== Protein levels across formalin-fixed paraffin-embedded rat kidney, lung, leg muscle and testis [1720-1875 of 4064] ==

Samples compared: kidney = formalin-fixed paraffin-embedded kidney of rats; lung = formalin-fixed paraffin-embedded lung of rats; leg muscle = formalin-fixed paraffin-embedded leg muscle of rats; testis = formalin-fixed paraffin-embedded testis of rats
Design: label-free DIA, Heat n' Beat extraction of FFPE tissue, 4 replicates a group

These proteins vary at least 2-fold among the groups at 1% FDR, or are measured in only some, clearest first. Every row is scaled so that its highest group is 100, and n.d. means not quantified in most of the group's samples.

Gene name	Accession	kidney	lung	leg muscle	testis
Brcc3	B2RYM5	86	100	80	27
Adam10	Q10743	100	99	92	28
Acin1	A0A8I6AU50	38	49	32	100
Rab7a	P09527	100	76	47	34
Ctnnbl1	Q4V8K2	36	46	21	100
Enpp5	P84039	100	19	n.d.	38
Csrp3	P50463	n.d.	16	100	n.d.
Irgc	Q6AYF9	9	n.d.	11	100
Hrgl1	A0A0G2K9Y5	17	100	n.d.	25
Psmb6	P28073	53	24	48	100
Gnpda1	A0A8I6AB87	100	23	29	50
Ints13	A0A8I5ZWB2	22	32	n.d.	100
Sh3gl1	O35964	46	100	29	96
Mrpl4	D4A131	100	22	56	41
Hnrnpk	A0A8L2QEP8	54	58	31	100
Tomm40	G3V8F5	100	28	53	47
Manba	Q4FZV0	100	37	n.d.	30
Mrpl38	Q5PQN9	100	25	65	47
Man2b2	Q7TP34	44	30	100	26
Dhx9	A0A8I6ABZ7	52	47	25	100
Cpn2	F1LQT4	15	100	n.d.	n.d.
Psme2	Q63798	56	100	50	24
Cdc42	Q8CFN2	51	100	30	29
Rbm26	A0A8I6AB29	25	45	n.d.	100
Cdc37l1	A0A0G2JYM6	13	41	n.d.	100
Tnnc1	A0A8I6A4Q5	n.d.	11	100	n.d.
Azgp1	Q63678	55	100	44	20
Cd36	Q07969	28	65	100	38
Rpia	D4A7L6	32	46	48	100
Ndufaf3	O08776	100	17	53	50
App	P08592	64	100	n.d.	24
Dpysl5	Q9JHU0	6	9	70	100
Gnmt	P13255	100	7	n.d.	n.d.
Cd81	F7EXZ2	100	67	n.d.	16
Tecr	A0A8I6ALN4	25	37	100	41
Arpc5	Q4KLF8	55	100	26	22
Pcna	P04961	25	37	31	100
Pitpnb	P53812	89	100	37	30
Trim3	A0A8I5ZWR8	63	100	51	19
Sh3bgrl	A0A8I6GHH3	26	100	22	25
Abcb7	Q704E8	100	33	40	21
Ppme1	Q4FZT2	33	29	34	100
Exoc4	Q62824	41	33	100	34
Tgfbi	D4A8G5	100	55	90	29
Cstf2t	A0A8I5ZW25	16	26	52	100
Pard6b	D4A2F2	70	100	n.d.	28
Gstk1	P24473	100	22	16	11
Trmt1	A0A140UHW6	24	26	24	100
Phb1	P67779	100	31	39	40
Clpx	Q5U2U0	100	26	42	44
Sirt2	A0A8L2UN46	42	27	38	100
Cggbp1	D4ADB4	34	100	65	19
Gsdmd	A0A096MJ11	53	100	40	23
Trim56	A0A8I6G8D1	65	100	n.d.	25
Acsl3	Q63151	26	24	43	100
Ahcyl1	A0A8L2UQN5	100	45	23	57
Bckdk	Q00972	100	52	63	25
Rmdn1	Q4G069	100	30	62	19
Hps5	A0A0G2JWL2	26	100	n.d.	17
Gmppa	Q5XIC1	90	100	19	41
Dnajc21	A0A0G2QC19	26	26	n.d.	100
Rgcc	Q9Z2P4	13	100	n.d.	n.d.
Clip1	A0A0G2K681	27	57	100	30
Epb41l3	A0A8I5ZZJ7	100	17	n.d.	13
Acsm5	Q6AYT9	100	20	n.d.	13
Ahnak2	A0A8I6AAE1	n.d.	85	100	24
Serpinb10	G3V6B2	23	100	n.d.	25
Dnaja3	A0A0G2K5E4	100	27	53	34
Mecr	Q9Z311	100	22	57	34
Nucks1	Q9EPJ0	92	100	25	28
Ran	P62828	33	38	27	100
H1-4	P15865	81	100	58	21
Cfh	G3V9R2	46	100	57	22
Stx7	O70257	100	61	27	35
Ubqln4	D4A3P1	32	37	100	18
Lamp2	P17046	97	80	27	100
Alpl	P08289	100	41	n.d.	30
Aebp1	A2RUV9	96	100	100	28
Mxra8	A0A0G2KB26	48	100	n.d.	26
Cd38	Q64244	24	16	100	12
Mrpl9	Q641X9	100	24	97	55
Rab28	P51158	17	33	n.d.	100
Kng2	A0A8I5ZK39	19	100	25	20
Cr1l	Q63135	71	100	n.d.	14
Taf9	Q5BKE0	27	36	n.d.	100
G6pc1	A0A8L2R069	15	73	100	32
Ggact	Q4KM86	100	23	n.d.	96
Xirp1	A0A8I5YBK9	n.d.	n.d.	100	9
Pafah1b3	O35263	24	15	5	100
Psph	Q5M819	100	9	8	13
Twf1	Q5RJR2	100	59	27	61
Sts	P15589	52	22	100	42
Casp1	P43527	21	93	100	11
Nfkb1	A0A8I5ZTP7	43	100	n.d.	21
Arsa	Q32KK2	28	27	n.d.	100
Hnrnpl	F1LQ48	45	50	28	100
Homer3	Q9Z2X5	32	100	n.d.	28
Cyb5r1	Q5EB81	30	36	100	48
Tpk1	A0A8I5ZSI7	100	47	n.d.	22
Slc12a2	A0A8I5ZP25	38	80	100	27
Kars1	Q5XIM7	39	47	54	100
Ssb	A0A8I6ACS2	51	61	25	100
Vwa5a	A0A0H2UH90	77	100	25	28
Phb2	Q5XIH7	100	29	37	47
Ifi35	Q5M849	72	100	90	18
Ubqln1	A0A8I5ZXD7	58	52	35	100
Wdr62	A0A0G2JZG6	6	14	n.d.	100
Plg	Q01177	41	100	61	29
Hnrnpf	Q794E4	42	47	25	100
Rhoa	P61589	64	100	40	29
Fam118b	Q4QQT2	10	13	n.d.	100
Hccs	D3ZL85	100	15	55	51
Dpep3	Q5U2X4	n.d.	24	n.d.	100
Gcat	A0A0G2K2Q2	100	n.d.	n.d.	19
Mipep	A0A0G2K4T8	100	22	72	45
Park7	O88767	57	33	100	83
Dnmt1	Q9Z330	23	100	n.d.	52
Ptgis	Q62969	16	100	n.d.	43
Numb	Q2LC84	54	100	n.d.	28
Serpina3m	F1LR92	25	58	100	19
Ano10	A0A8I5ZUI2	25	51	100	47
Abcf3	Q66H39	32	25	55	100
Lgals3bp	O70513	53	100	n.d.	29
Inhca	A0A0G2K896	43	100	61	22
Ufd1	Q9ES53	31	29	58	100
Exd2	A0A8I5ZQG7	15	25	n.d.	100
Ppil3	Q812D3	18	31	100	55
Safb	A0A0G2JZI0	34	46	34	100
Orm1	P02764	23	100	n.d.	35
Mrpl2	Q498T4	100	26	94	51
Tdrp	Q498E2	37	30	n.d.	100
Pnp	P85973	50	100	24	23
Colgalt1	B1H282	47	100	72	29
Scp2	P11915	100	74	26	40
Crip1	P63255	23	100	76	21
Kif2a	Q9WV63	22	38	25	100
Tsfm	Q9QYU2	100	31	73	85
Recql	Q6AYJ1	9	18	67	100
Brd3	B5DF71	23	39	n.d.	100
ENSRNOG00000069838	M0RCL7	26	100	82	27
Aasdhppt	B2RYJ4	33	21	27	100
Ipo8	A0A0G2K6J6	58	100	20	50
Gdi1	P50398	74	100	35	57
Snx27	G3V8U4	53	39	34	100
Miga2	A0A0G2KAE6	31	n.d.	100	13
Rbx1	A0A0G2JUC8	34	31	42	100
Timm10	P62074	100	17	n.d.	44
Pmm2	F7F1X7	100	54	37	42
ENSRNOG00000063112	A0A8I6AAP2	n.d.	9	n.d.	100
Wdr91	B2RYI0	100	65	n.d.	28
Cpm	D4A9Q5	44	100	n.d.	18
Pabpc4	G3V9N0	58	29	100	73
Twf2	B0BMY7	30	48	100	54
Rab35	Q5U316	92	100	35	43
Picalm	A0A0G2JTT2	100	80	33	46
Abcb1a	A0A8I5ZY39	100	37	n.d.	25